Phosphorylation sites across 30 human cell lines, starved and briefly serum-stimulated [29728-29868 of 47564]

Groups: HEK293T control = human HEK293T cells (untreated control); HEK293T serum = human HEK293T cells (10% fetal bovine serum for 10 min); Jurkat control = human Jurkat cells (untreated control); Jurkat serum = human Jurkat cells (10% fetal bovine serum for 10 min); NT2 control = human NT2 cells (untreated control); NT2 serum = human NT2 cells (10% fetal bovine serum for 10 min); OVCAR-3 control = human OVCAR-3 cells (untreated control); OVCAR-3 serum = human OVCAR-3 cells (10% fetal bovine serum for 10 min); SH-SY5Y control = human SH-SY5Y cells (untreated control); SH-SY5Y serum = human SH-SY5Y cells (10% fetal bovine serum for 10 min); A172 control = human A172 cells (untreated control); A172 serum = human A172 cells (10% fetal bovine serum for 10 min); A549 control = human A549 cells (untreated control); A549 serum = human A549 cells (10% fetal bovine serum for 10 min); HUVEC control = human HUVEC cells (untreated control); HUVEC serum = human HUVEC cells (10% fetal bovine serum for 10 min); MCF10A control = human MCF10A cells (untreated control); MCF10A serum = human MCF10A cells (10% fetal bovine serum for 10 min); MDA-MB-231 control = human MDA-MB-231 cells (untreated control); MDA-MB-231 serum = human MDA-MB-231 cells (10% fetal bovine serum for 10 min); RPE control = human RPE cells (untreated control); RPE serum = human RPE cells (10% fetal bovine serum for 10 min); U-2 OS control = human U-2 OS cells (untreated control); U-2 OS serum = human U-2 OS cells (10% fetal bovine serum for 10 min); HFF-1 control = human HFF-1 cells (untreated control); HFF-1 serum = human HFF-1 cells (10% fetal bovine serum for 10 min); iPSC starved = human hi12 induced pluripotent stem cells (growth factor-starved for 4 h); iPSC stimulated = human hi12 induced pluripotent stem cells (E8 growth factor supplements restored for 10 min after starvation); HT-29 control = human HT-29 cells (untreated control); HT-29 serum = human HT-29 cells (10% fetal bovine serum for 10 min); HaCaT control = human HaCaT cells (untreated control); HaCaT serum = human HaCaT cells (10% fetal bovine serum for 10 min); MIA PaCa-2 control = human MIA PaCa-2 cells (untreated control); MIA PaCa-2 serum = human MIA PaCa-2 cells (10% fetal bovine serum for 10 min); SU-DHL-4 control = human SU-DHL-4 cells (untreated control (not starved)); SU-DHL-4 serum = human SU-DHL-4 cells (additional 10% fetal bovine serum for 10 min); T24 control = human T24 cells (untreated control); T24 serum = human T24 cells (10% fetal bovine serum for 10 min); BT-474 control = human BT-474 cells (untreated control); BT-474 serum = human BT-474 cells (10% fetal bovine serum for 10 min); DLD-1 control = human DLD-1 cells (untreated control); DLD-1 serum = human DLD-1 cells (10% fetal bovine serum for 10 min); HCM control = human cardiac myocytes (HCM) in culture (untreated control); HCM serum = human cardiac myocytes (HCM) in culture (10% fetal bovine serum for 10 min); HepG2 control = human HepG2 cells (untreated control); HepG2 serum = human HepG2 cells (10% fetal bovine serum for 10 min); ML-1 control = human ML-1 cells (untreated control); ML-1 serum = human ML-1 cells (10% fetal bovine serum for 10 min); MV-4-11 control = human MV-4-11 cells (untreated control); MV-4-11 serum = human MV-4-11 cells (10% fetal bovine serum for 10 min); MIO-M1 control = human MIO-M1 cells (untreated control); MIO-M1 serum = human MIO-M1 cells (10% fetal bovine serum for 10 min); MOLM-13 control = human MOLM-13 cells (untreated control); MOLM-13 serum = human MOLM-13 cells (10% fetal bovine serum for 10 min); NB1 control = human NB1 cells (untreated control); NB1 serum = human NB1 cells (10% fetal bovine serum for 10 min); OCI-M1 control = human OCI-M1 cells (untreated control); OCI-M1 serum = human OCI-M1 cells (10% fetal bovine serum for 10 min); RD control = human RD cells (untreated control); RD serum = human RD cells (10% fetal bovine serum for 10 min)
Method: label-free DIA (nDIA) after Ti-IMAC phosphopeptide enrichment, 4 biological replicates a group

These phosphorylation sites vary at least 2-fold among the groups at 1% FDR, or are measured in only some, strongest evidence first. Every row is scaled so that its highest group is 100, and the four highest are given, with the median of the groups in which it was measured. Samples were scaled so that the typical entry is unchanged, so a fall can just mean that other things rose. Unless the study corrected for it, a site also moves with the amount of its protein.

GAB1 S251 (GRB2-associated-binding protein 1) [Q13480]: HEK293T control (100), HCM control (69), DLD-1 serum (64), HepG2 control (58), median of 24 (15)
SIPA1L2 S1472 (Signal-induced proliferation-associated 1-like protein 2) [Q9P2F8]: OVCAR-3 control (100), ML-1 serum (88), OVCAR-3 serum (45), MIO-M1 serum (38), median of 8 (21)
MAP3K4 S1485 (Mitogen-activated protein kinase kinase kinase 4) [Q9Y6R4]: MIO-M1 control (100), HepG2 serum (98), MIO-M1 serum (78), ML-1 serum (53), median of 10 (33)
RBL2 S373 (Retinoblastoma-like protein 2) [Q08999]: SU-DHL-4 control (100), SU-DHL-4 serum (91), MV-4-11 control (56), MV-4-11 serum (47), median of 12 (20)
IP6K1 S139 (Inositol hexakisphosphate kinase 1) [Q92551]: HCM serum (100), HEK293T control (19), NB1 control (11), HCM control (11), median of 16 (6)
TSPOAP1 S574 (Peripheral-type benzodiazepine receptor-associated protein 1) [O95153]: MOLM-13 control (100), MOLM-13 serum (77), Jurkat control (5), Jurkat serum (4), median of 6 (4)
PPP1R3E S33 (Protein phosphatase 1 regulatory subunit 3E) [Q9H7J1]: MDA-MB-231 serum (100), MDA-MB-231 control (54), HepG2 serum (33), RPE serum (30), median of 26 (5)
AHNAK2 S4333 (Protein AHNAK2) [Q8IVF2]: MCF10A serum (100), MCF10A control (27), HaCaT serum (23), RPE serum (8), median of 8 (7)
SPEN S1333 (Msx2-interacting protein) [Q96T58]: HEK293T serum (100), SU-DHL-4 serum (97), MV-4-11 control (93), A549 control (90), median of 16 (62)
ADNP2 S1024 (Activity-dependent neuroprotector homeobox protein 2) [Q6IQ32]: NT2 control (100), iPSC starved (84), iPSC stimulated (73), NT2 serum (67), median of 10 (56)
NPHP4 Y155 (Nephrocystin-4) [O75161]: MOLM-13 control (100), MOLM-13 serum (<1)
CDCA3 S64 (Cell division cycle-associated protein 3) [Q99618]: MDA-MB-231 control (100), MDA-MB-231 serum (94), MIA PaCa-2 control (58), RD serum (50), median of 24 (42)
PHLDB2 S245 (Pleckstrin homology-like domain family B member 2) [Q86SQ0]: HCM control (100), RD control (84), HCM serum (76), RD serum (54), median of 10 (31)
ARHGAP4 T942 (Rho GTPase-activating protein 4) [P98171]: MV-4-11 control (100), NT2 control (11), NT2 serum (2), MV-4-11 serum (<1)
ASH1L S1689 (Histone-lysine N-methyltransferase ASH1L) [Q9NR48]: BT-474 serum (100), OVCAR-3 serum (82), MCF10A control (78), BT-474 control (69), median of 12 (45)
LATS1 S613 (Serine/threonine-protein kinase LATS1) [O95835]: HEK293T control (100), HT-29 control (99), OCI-M1 control (98), HT-29 serum (98), median of 60 (64)
RAF1 Y364 (RAF proto-oncogene serine/threonine-protein kinase) [P04049]: HCM serum (100), ML-1 control (42), HCM control (31), RPE serum (29), median of 16 (7)
RPAP3 T491 (RNA polymerase II-associated protein 3) [Q9H6T3]: OVCAR-3 control (100), OVCAR-3 serum (99), HaCaT serum (58), HaCaT control (57), median of 38 (22)
SIN3A S1112 (Paired amphipathic helix protein Sin3a) [Q96ST3]: HepG2 serum (100), HaCaT serum (95), HaCaT control (91), SU-DHL-4 serum (89), median of 60 (54)
ORC2 S138 (Origin recognition complex subunit 2) [Q13416]: HEK293T control (100), HEK293T serum (94), NT2 control (80), MDA-MB-231 control (50), median of 14 (11)
SRRM2 S857 (Serine/arginine repetitive matrix protein 2) [Q9UQ35]: NT2 control (100), Jurkat control (88), Jurkat serum (87), NT2 serum (87), median of 60 (60)
DSP S227 (Desmoplakin) [P15924]: HepG2 serum (100), HepG2 control (93), HaCaT serum (42), HaCaT control (26), median of 6 (26)
POM121C T424 (Nuclear envelope pore membrane protein POM 121C) [A8CG34]: SU-DHL-4 control (100), SU-DHL-4 serum (55), HaCaT serum (53), HaCaT control (51), median of 12 (10)
TBC1D4 S757 (TBC1 domain family member 4) [O60343]: MDA-MB-231 control (100), NT2 control (99), NT2 serum (63), MDA-MB-231 serum (<1)
CUL7 T1132 (Cullin-7) [Q14999]: HT-29 serum (100), RPE control (99), HCM control (71), HCM serum (67), median of 16 (37)
WIZ S968 (Protein Wiz) [O95785]: BT-474 serum (100), OCI-M1 serum (69), OCI-M1 control (55), BT-474 control (45), median of 26 (15)
ATXN2L S630 (Ataxin-2-like protein) [Q8WWM7]: A172 control (100), iPSC starved (97), iPSC stimulated (81), NT2 serum (61), median of 16 (28)
MAP4 T451 (Microtubule-associated protein 4) [P27816]: HCM control (100), HCM serum (21), HFF-1 control (18), HUVEC serum (8), median of 10 (6)
UBN2 Y939 (Ubinuclein-2) [Q6ZU65]: Jurkat control (100), HEK293T serum (95), Jurkat serum (49), OVCAR-3 serum (48), median of 10 (35)
FLG S2453 (Filaggrin) [P20930]: OVCAR-3 serum (100), OVCAR-3 control (97), HaCaT control (6), HaCaT serum (<1)
ADAM22 S873 (Disintegrin and metalloproteinase domain-containing protein 22) [Q9P0K1]: SH-SY5Y control (100), SH-SY5Y serum (89), ML-1 serum (50), ML-1 control (40), median of 14 (9)
TRAFD1 S430 (TRAF-type zinc finger domain-containing protein 1) [O14545]: HaCaT serum (100), HaCaT control (82), OVCAR-3 control (18), OVCAR-3 serum (18), median of 8 (15)
NKTR S613 (NK-tumor recognition protein) [P30414]: HepG2 control (100), HepG2 serum (91), RPE control (54), MV-4-11 control (52), median of 60 (35)
FES T421 (Tyrosine-protein kinase Fes/Fps) [P07332]: MV-4-11 control (100), MV-4-11 serum (97), MOLM-13 control (52), MOLM-13 serum (50), median of 6 (50)
MICAL3 S1458 ([F-actin]-monooxygenase MICAL3) [Q7RTP6]: MDA-MB-231 control (100), HEK293T serum (57), OCI-M1 serum (54), MIA PaCa-2 control (49), median of 18 (11)
LRIF1 S502 (Ligand-dependent nuclear receptor-interacting factor 1) [Q5T3J3]: SU-DHL-4 control (100), HepG2 serum (56), HepG2 control (50), SU-DHL-4 serum (48), median of 18 (7)
PCNX3 S1440 (Pecanex-like protein 3) [Q9H6A9]: HUVEC serum (100), NB1 control (91), NB1 serum (58), OVCAR-3 control (58), median of 22 (31)
TOP2B S1212 (DNA topoisomerase 2-beta) [Q02880]: BT-474 serum (100), BT-474 control (97), SU-DHL-4 control (54), NB1 control (39), median of 18 (20)
GNG3 S12 (Guanine nucleotide-binding protein G(I)/G(S)/G(O) subunit gamma-3) [P63215]: NB1 serum (100), NB1 control (94), NT2 control (9), NT2 serum (5), median of 6 (5)
ASAP1 S746 (Arf-GAP with SH3 domain, ANK repeat and PH domain-containing protein 1) [Q9ULH1]: MDA-MB-231 control (100), MDA-MB-231 serum (75), MOLM-13 control (71), RD control (55), median of 34 (16)
PRMT1 S304 (Protein arginine N-methyltransferase 1) [Q99873]: MOLM-13 control (100), MOLM-13 serum (98), OCI-M1 control (89), DLD-1 serum (88), median of 42 (26)
SETD1B Y298 (Histone-lysine N-methyltransferase SETD1B) [Q9UPS6]: MV-4-11 control (100), NB1 control (94), BT-474 serum (74), MV-4-11 serum (72), median of 22 (35)
TRIM28 S258 (Transcription intermediary factor 1-beta) [Q13263]: iPSC stimulated (100), iPSC starved (97), T24 control (89), HCM serum (89), median of 28 (47)
CHAMP1 S472 (Chromosome alignment-maintaining phosphoprotein 1) [Q96JM3]: SH-SY5Y control (100), MDA-MB-231 control (77), A549 serum (53), MV-4-11 control (45), median of 18 (9)
DOCK5 S365 (Dedicator of cytokinesis protein 5) [Q9H7D0]: MCF10A serum (100), HCM control (90), MCF10A control (78), A549 serum (34), median of 12 (23)
BAZ2A T1377 (Bromodomain adjacent to zinc finger domain protein 2A) [Q9UIF9]: HEK293T control (100), HEK293T serum (98), DLD-1 control (98), DLD-1 serum (78), median of 8 (74)
RESF1 S914 (Retroelement silencing factor 1) [Q9HCM1]: HFF-1 serum (100), DLD-1 serum (71), MCF10A serum (50), A549 serum (43), median of 8 (16)
LRRFIP1 S581 (Leucine-rich repeat flightless-interacting protein 1) [Q32MZ4]: RD control (100), RD serum (97), OVCAR-3 control (79), HaCaT control (77), median of 36 (30)
FARSB S485 (Phenylalanine--tRNA ligase beta subunit) [Q9NSD9]: MIA PaCa-2 serum (100), RD control (98), HCM control (93), HCM serum (93), median of 26 (56)
NCF1B S346 (Putative neutrophil cytosol factor 1B) [A6NI72]: SU-DHL-4 control (100), SU-DHL-4 serum (98), MOLM-13 serum (28), MOLM-13 control (25), median of 8 (24)
COIL S271 (Coilin) [P38432]: OVCAR-3 serum (100), OVCAR-3 control (95), HEK293T control (85), Jurkat control (34), median of 18 (11)
CEP170 S1550 (Centrosomal protein of 170 kDa) [Q5SW79]: MDA-MB-231 control (100), U-2 OS serum (73), U-2 OS control (67), HEK293T control (38), median of 8 (30)
ARHGEF18 S360 (Rho guanine nucleotide exchange factor 18) [Q6ZSZ5]: MOLM-13 serum (100), MOLM-13 control (83), MV-4-11 serum (80), MV-4-11 control (59), median of 6 (59)
MAP1B S1187 (Microtubule-associated protein 1B) [P46821]: NB1 serum (100), NB1 control (33), SH-SY5Y control (12), A172 serum (6), median of 8 (3)
IL6ST S862 (Interleukin-6 receptor subunit beta) [P40189]: HCM control (100), HCM serum (65), HFF-1 control (23), HepG2 serum (20), median of 28 (7)
CEP68 S186 (Centrosomal protein of 68 kDa) [Q76N32]: NB1 control (100), Jurkat control (99), HCM serum (68), OVCAR-3 serum (58), median of 22 (21)
KIAA0586 S1453 (Protein TALPID3) [Q9BVV6]: U-2 OS serum (100), iPSC stimulated (75), OCI-M1 control (44), iPSC starved (39), median of 12 (34)
NKTR S463 (NK-tumor recognition protein) [P30414]: HepG2 control (100), HepG2 serum (95), HEK293T control (93), HEK293T serum (83), median of 60 (49)
BARD1 S391 (BRCA1-associated RING domain protein 1) [Q99728]: Jurkat serum (100), Jurkat control (75), MDA-MB-231 control (42), SU-DHL-4 control (40), median of 22 (24)
TAPBP S356 (Tapasin) [O15533]: OCI-M1 serum (100), OCI-M1 control (96), HepG2 serum (18), MOLM-13 control (18), median of 8 (16)
SLX4 S1075 (Structure-specific endonuclease subunit SLX4) [Q8IY92]: HEK293T control (100), MOLM-13 control (96), NT2 control (89), MV-4-11 control (56), median of 20 (23)
EIF4EBP3 S51 (Eukaryotic translation initiation factor 4E-binding protein 3) [O60516]: HT-29 serum (100), MCF10A serum (25), MCF10A control (20), HCM control (9), median of 8 (7)
HECTD4 S595 (Probable E3 ubiquitin-protein ligase HECTD4) [Q9Y4D8]: OCI-M1 control (100), OVCAR-3 serum (70), OVCAR-3 control (66), SU-DHL-4 serum (52), median of 20 (26)
TRNP1 S217 (TMF-regulated nuclear protein 1) [Q6NT89]: ML-1 serum (100), HFF-1 serum (83), NT2 control (74), ML-1 control (65), median of 10 (25)
ZMYM3 T795 (Zinc finger MYM-type protein 3) [Q14202]: NT2 control (100), NT2 serum (82), iPSC starved (60), OCI-M1 serum (55), median of 42 (16)
MYO9B S1926 (Unconventional myosin-IXb) [Q13459]: MIA PaCa-2 serum (100), T24 control (94), T24 serum (93), RD serum (93), median of 32 (64)
GZF1 S613 (GDNF-inducible zinc finger protein 1) [Q9H116]: A549 control (100), HEK293T serum (97), HepG2 control (94), A549 serum (89), median of 60 (50)
INAVA S322 (Innate immunity activator protein) [Q3KP66]: DLD-1 control (100), DLD-1 serum (74), NT2 control (55), NT2 serum (54), median of 18 (35)
SH3RF3 T745 (E3 ubiquitin-protein ligase SH3RF3) [Q8TEJ3]: MCF10A serum (100), MCF10A control (50), HUVEC serum (44), HCM serum (18), median of 10 (13)
PPP6R1 T774 (Serine/threonine-protein phosphatase 6 regulatory subunit 1) [Q9UPN7]: SU-DHL-4 control (100), SU-DHL-4 serum (75), MOLM-13 control (17), Jurkat serum (12), median of 10 (10)
CKAP5 S1115 (Cytoskeleton-associated protein 5) [Q14008]: NB1 control (100), SH-SY5Y control (13), SH-SY5Y serum (9), NB1 serum (7), median of 6 (7)
LTBR T421 (Tumor necrosis factor receptor superfamily member 3) [P36941]: HUVEC control (100), OCI-M1 control (91), OCI-M1 serum (91), HCM control (84), median of 36 (47)
MAPK8 T188 (Mitogen-activated protein kinase 8) [P45983]: HUVEC serum (100), BT-474 serum (37), HUVEC control (26), OVCAR-3 serum (10), median of 6 (10)
SLAIN2 T276 (SLAIN motif-containing protein 2) [Q9P270]: NB1 control (100), MIO-M1 control (99), NB1 serum (93), DLD-1 control (73), median of 20 (36)
SIPA1L2 S162 (Signal-induced proliferation-associated 1-like protein 2) [Q9P2F8]: OVCAR-3 serum (100), NT2 serum (79), OVCAR-3 control (62), ML-1 control (53), median of 26 (14)
MRGPRF T327 (Mas-related G-protein coupled receptor member F) [Q96AM1]: HFF-1 control (100), HFF-1 serum (70), HCM serum (53), MIO-M1 serum (44), median of 8 (43)
DDX3X Y104 (ATP-dependent RNA helicase DDX3X) [O00571]: SU-DHL-4 control (100), SU-DHL-4 serum (72), iPSC stimulated (3), iPSC starved (2), median of 6 (2)
CCT8 S269 (T-complex protein 1 subunit theta) [P50990]: Jurkat serum (100), MOLM-13 control (91), Jurkat control (72), MOLM-13 serum (65), median of 26 (27)
CORO7 S806 (Coronin-7) [P57737]: SU-DHL-4 control (100), SU-DHL-4 serum (65), HUVEC control (59), MOLM-13 serum (24), median of 12 (17)
SYNRG S467 (Synergin gamma) [Q9UMZ2]: RD serum (100), BT-474 control (96), MIA PaCa-2 serum (80), OCI-M1 serum (55), median of 12 (20)
CLK1 S341 (Dual specificity protein kinase CLK1) [P49759]: MCF10A serum (100), MIA PaCa-2 control (69), MIA PaCa-2 serum (68), MCF10A control (58), median of 56 (15)
KMT2A S2955 (Histone-lysine N-methyltransferase 2A) [Q03164]: MDA-MB-231 control (100), SH-SY5Y control (97), Jurkat control (97), MIA PaCa-2 control (91), median of 18 (60)
ZNF395 S447 (Zinc finger protein 395) [Q9H8N7]: MCF10A control (100), MCF10A serum (91), MV-4-11 control (83), MV-4-11 serum (72), median of 8 (40)
BLTP1 S1805 (Bridge-like lipid transfer protein family member 1) [Q2LD37]: HT-29 control (100), MV-4-11 serum (38), RPE control (36), BT-474 control (29), median of 44 (10)
PRPSAP1 T205 (Phosphoribosyl pyrophosphate synthase-associated protein 1) [Q14558]: HFF-1 control (100), HaCaT serum (64), SH-SY5Y control (49), MIA PaCa-2 serum (45), median of 40 (13)
TAGAP S68 (T-cell activation Rho GTPase-activating protein) [Q8N103]: SU-DHL-4 control (100), SU-DHL-4 serum (66), MOLM-13 serum (11), MOLM-13 control (11), median of 8 (10)
PDCD6IP T479 (Programmed cell death 6-interacting protein) [Q8WUM4]: OCI-M1 control (100), MDA-MB-231 serum (94), iPSC starved (85), MDA-MB-231 control (81), median of 30 (54)
HNRNPA1 T39 (Heterogeneous nuclear ribonucleoprotein A1) [P09651]: SU-DHL-4 control (100), SU-DHL-4 serum (90), MOLM-13 control (28), MOLM-13 serum (28), median of 12 (6)
HUWE1 Y2744 (E3 ubiquitin-protein ligase HUWE1) [Q7Z6Z7]: MOLM-13 control (100), MOLM-13 serum (63), iPSC stimulated (44), OCI-M1 serum (32), median of 10 (27)
SRGAP2 S983 (SLIT-ROBO Rho GTPase-activating protein 2) [O75044]: NB1 serum (100), SH-SY5Y control (59), U-2 OS control (49), NB1 control (44), median of 8 (25)
ENKD1 S217 (Enkurin domain-containing protein 1) [Q9H0I2]: OVCAR-3 control (100), HT-29 control (25), HCM control (16), HT-29 serum (13), median of 6 (13)
OBSCN S7244 (Obscurin) [Q5VST9]: OCI-M1 control (100), OCI-M1 serum (92), RD control (58), RD serum (48), median of 6 (48)
RTN4 S124 (Reticulon-4) [Q9NQC3]: Jurkat serum (100), HUVEC serum (67), DLD-1 control (47), HUVEC control (44), median of 12 (29)
ANKRD12 T1537 (Ankyrin repeat domain-containing protein 12) [Q6UB98]: SU-DHL-4 serum (100), SU-DHL-4 control (51), MIO-M1 serum (47), MIO-M1 control (37), median of 22 (11)
BCL6 S466 (B-cell lymphoma 6 protein) [P41182]: SU-DHL-4 control (100), SU-DHL-4 serum (69), HepG2 serum (38), HepG2 control (38), median of 8 (20)
FKBP15 S320 (FK506-binding protein 15) [Q5T1M5]: OVCAR-3 serum (100), T24 serum (90), OVCAR-3 control (71), A549 serum (59), median of 40 (25)
RAB7A T58 (Ras-related protein Rab-7a) [P51149]: HCM serum (100), SU-DHL-4 control (100), HCM control (90), OCI-M1 control (59), median of 22 (27)
MMTAG2 S220 (Multiple myeloma tumor-associated protein 2) [Q9BU76]: MCF10A control (100), HepG2 serum (84), HepG2 control (84), MCF10A serum (83), median of 60 (49)
KNDC1 S780 (Kinase non-catalytic C-lobe domain-containing protein 1) [Q76NI1]: NT2 control (100), NT2 serum (98), MIA PaCa-2 control (80), MIA PaCa-2 serum (55), median of 6 (55)
CFDP1 S250 (Craniofacial development protein 1) [Q9UEE9]: MIA PaCa-2 control (100), HEK293T serum (77), HepG2 control (74), NT2 serum (72), median of 28 (29)
C9orf78 S261 (Splicing factor C9orf78) [Q9NZ63]: Jurkat serum (100), Jurkat control (97), SH-SY5Y control (79), HaCaT control (79), median of 60 (47)
PALLD S708 (Palladin) [Q8WX93]: ML-1 control (100), MIO-M1 control (87), RPE control (80), ML-1 serum (58), median of 14 (20)
IQSEC1 S198 (IQ motif and SEC7 domain-containing protein 1) [Q6DN90]: HCM control (100), HCM serum (67), HepG2 control (45), BT-474 control (44), median of 6 (44)
NACA T1385 (Nascent polypeptide-associated complex subunit alpha, muscle-specific form) [E9PAV3]: RD serum (100), RD control (94), NB1 serum (2), NB1 control (1)
MED1 S795 (Mediator of RNA polymerase II transcription subunit 1) [Q15648]: U-2 OS serum (100), MV-4-11 control (86), MV-4-11 serum (74), BT-474 serum (23), median of 12 (11)
BAZ1B S189 (Tyrosine-protein kinase BAZ1B) [Q9UIG0]: SU-DHL-4 serum (100), SU-DHL-4 control (56), HEK293T control (33), SH-SY5Y control (26), median of 14 (19)
LZTS2 S301 (Leucine zipper putative tumor suppressor 2) [Q9BRK4]: RD control (100), RD serum (75), HepG2 control (32), NT2 control (18), median of 8 (2)
PPP2R5E T46 (Serine/threonine-protein phosphatase 2A 56 kDa regulatory subunit epsilon isoform) [Q16537]: NB1 serum (100), NB1 control (73), U-2 OS control (6), MIO-M1 control (4), median of 6 (4)
ATXN1 S406 (Ataxin-1) [P54253]: HaCaT control (100), HaCaT serum (88), T24 serum (46), T24 control (38), median of 10 (18)
ELF4 Y546 (ETS-related transcription factor Elf-4) [Q99607]: HaCaT serum (100), SU-DHL-4 serum (76), ML-1 control (33), ML-1 serum (13), median of 10 (7)
INO80B S192 (INO80 complex subunit B) [Q9C086]: SU-DHL-4 control (100), HepG2 serum (50), ML-1 control (49), HepG2 control (46), median of 22 (28)
AHNAK S5604 (Neuroblast differentiation-associated protein AHNAK) [Q09666]: HFF-1 control (100), HFF-1 serum (53), A172 control (18), OVCAR-3 serum (16), median of 16 (8)
ABI1 S187 (Abl interactor 1) [Q8IZP0]: T24 serum (100), T24 control (53), NT2 serum (44), ML-1 control (39), median of 14 (18)
ANXA1 T145 (Annexin A1) [P04083]: HFF-1 control (100), MCF10A control (95), ML-1 control (63), HFF-1 serum (59), median of 20 (25)
SND1 Y421 (Staphylococcal nuclease domain-containing protein 1) [Q7KZF4]: MOLM-13 control (100), SU-DHL-4 serum (90), HFF-1 serum (85), A172 control (78), median of 52 (28)
ZSWIM8 S1267 (Zinc finger SWIM domain-containing protein 8) [A7E2V4]: MV-4-11 serum (100), MV-4-11 control (92), HaCaT serum (23), MOLM-13 control (16), median of 10 (14)
EIF4H S110 (Eukaryotic translation initiation factor 4H) [Q15056]: RD serum (100), RD control (97), MIO-M1 serum (75), HUVEC serum (68), median of 58 (25)
CENPF T2562 (Centromere protein F) [P49454]: NT2 control (100), NT2 serum (92), SH-SY5Y control (80), SH-SY5Y serum (66), median of 10 (61)
CRACR2B S3 (EF-hand calcium-binding domain-containing protein 4A) [Q8N4Y2]: BT-474 serum (100), BT-474 control (92), DLD-1 control (82), DLD-1 serum (79), median of 10 (11)
TATDN2 Y419 (3'-5' RNA nuclease TATDN2) [Q93075]: NB1 control (100), NB1 serum (56), OCI-M1 serum (54), OCI-M1 control (47), median of 24 (11)
SYNPO S614 (Synaptopodin) [Q8N3V7]: HUVEC control (100), HUVEC serum (47), ML-1 control (27), HFF-1 serum (25), median of 10 (19)
RANBP2 S1447 (E3 SUMO-protein ligase RanBP2) [P49792]: OVCAR-3 serum (100), HaCaT control (87), HaCaT serum (71), OCI-M1 control (70), median of 24 (32)
CALD1 S493 (Caldesmon) [Q05682]: HCM control (100), HCM serum (60), HFF-1 control (45), MIO-M1 serum (35), median of 12 (16)
SPNS2 T74 (Sphingosine-1-phosphate transporter SPNS2) [Q8IVW8]: HT-29 control (100), HT-29 serum (69), RPE serum (14), DLD-1 control (12), median of 8 (10)
E2F7 Y843 (Transcription factor E2F7) [Q96AV8]: SH-SY5Y serum (100), MDA-MB-231 serum (80), SH-SY5Y control (73), U-2 OS control (68), median of 22 (30)
THRAP3 S237 (Thyroid hormone receptor-associated protein 3) [Q9Y2W1]: SU-DHL-4 serum (100), SU-DHL-4 control (90), Jurkat control (41), HEK293T control (41), median of 18 (18)
TJP1 T354 (Tight junction protein 1) [Q07157]: A549 control (100), T24 control (94), iPSC starved (80), NT2 control (68), median of 24 (33)
VAMP4 S92 (Vesicle-associated membrane protein 4) [O75379]: HFF-1 serum (100), HFF-1 control (96), MCF10A control (78), MCF10A serum (63), median of 18 (22)
ARHGEF11 T1461 (Rho guanine nucleotide exchange factor 11) [O15085]: A172 control (100), RPE serum (66), MIA PaCa-2 control (45), MIA PaCa-2 serum (30), median of 14 (7)
ESS2 S313 (Splicing factor ESS-2 homolog) [Q96DF8]: MV-4-11 serum (100), MV-4-11 control (79), MOLM-13 control (78), MOLM-13 serum (61), median of 6 (61)
CCDC174 S432 (Coiled-coil domain-containing protein 174) [Q6PII3]: SU-DHL-4 control (100), SU-DHL-4 serum (97), NT2 serum (94), NT2 control (89), median of 56 (45)
ARID1A S363 (AT-rich interactive domain-containing protein 1A) [O14497]: SH-SY5Y control (100), SH-SY5Y serum (95), NT2 control (76), MV-4-11 serum (71), median of 58 (42)
ARHGEF16 S492 (Rho guanine nucleotide exchange factor 16) [Q5VV41]: MV-4-11 control (100), MV-4-11 serum (97), HEK293T control (84), HEK293T serum (82), median of 20 (37)
PRRC2C S878 (Protein PRRC2C) [Q9Y520]: NT2 serum (100), NT2 control (90), MCF10A control (87), MDA-MB-231 control (86), median of 60 (54)
KAT6B S1502 (Histone acetyltransferase KAT6B) [Q8WYB5]: OVCAR-3 serum (100), U-2 OS serum (68), Jurkat serum (56), iPSC stimulated (42), median of 22 (14)
MYPN S928 (Myopalladin) [Q86TC9]: MIA PaCa-2 control (100), MIA PaCa-2 serum (79), RPE control (30), RPE serum (26), median of 12 (14)
PEAK1 S1248 (Inactive tyrosine-protein kinase PEAK1) [Q9H792]: ML-1 serum (100), ML-1 control (63), OVCAR-3 serum (60), HFF-1 serum (50), median of 14 (28)
AFF1 S620 (AF4/FMR2 family member 1) [P51825]: MV-4-11 control (100), MV-4-11 serum (98), T24 serum (72), OCI-M1 control (23), median of 6 (23)
PHB2 T288 (Prohibitin-2) [Q99623]: ML-1 control (100), HepG2 serum (70), ML-1 serum (64), SH-SY5Y serum (39), median of 8 (20)
DENND2B S212 (DENN domain-containing protein 2B) [P78524]: RD serum (100), RD control (89), MIO-M1 serum (70), ML-1 serum (47), median of 10 (10)
EIF4ENIF1 S611 (Eukaryotic translation initiation factor 4E transporter) [Q9NRA8]: NB1 control (100), NB1 serum (60), SU-DHL-4 control (55), SU-DHL-4 serum (53), median of 16 (29)